**Negative-mode polar metabolites in zebrafish embryos exposed to rotenone, Fasnall or FASN inhibitors**

Zebrafish embryos at 48 h post-fertilization were kept for 6 h in water containing the vehicle (DMSO), rotenone at 1 or 5 nM, Fasnall at 20 or 40 µM, or the fatty acid synthase (FASN) inhibitors GSK2194069 or TVB-2640 at 40 µM. Rotenone is a classic inhibitor of mitochondrial respiratory Complex I. Fasnall was sold as a FASN inhibitor but is proposed here to act on Complex I. Each sample is a pool of embryos extracted whole, so yolk is included.

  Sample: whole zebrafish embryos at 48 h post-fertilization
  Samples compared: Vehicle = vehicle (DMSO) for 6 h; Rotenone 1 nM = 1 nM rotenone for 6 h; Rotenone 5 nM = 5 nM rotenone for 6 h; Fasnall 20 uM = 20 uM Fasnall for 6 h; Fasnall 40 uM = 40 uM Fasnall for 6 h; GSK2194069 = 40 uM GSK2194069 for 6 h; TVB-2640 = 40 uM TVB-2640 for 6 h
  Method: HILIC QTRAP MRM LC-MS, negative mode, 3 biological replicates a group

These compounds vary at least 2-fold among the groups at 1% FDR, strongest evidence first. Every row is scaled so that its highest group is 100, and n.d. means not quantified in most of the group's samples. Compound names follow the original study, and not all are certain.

Compound	Vehicle	Rotenone 1 nM	Rotenone 5 nM	Fasnall 20 uM	Fasnall 40 uM	GSK2194069	TVB-2640
Lactic acid	8	20	100	15	23	14	11
O-Phosphoserine	84	87	26	73	44	71	100
Aspartic acid	98	90	33	83	79	87	100
3-Hydroxyisobutyric acid	50	71	100	71	96	42	55
Glycerol 3-phosphate	45	87	100	66	80	42	64

Lactate is highest with 5 nM rotenone, about twelve times the vehicle level, and rises more modestly with 40 µM Fasnall. This fits a shift toward glycolysis when Complex I cannot reoxidize NADH. Aspartate and phosphoserine fall sharply with 5 nM rotenone, while glycerol 3-phosphate rises with both rotenone doses and with Fasnall; GSK2194069 stays close to vehicle.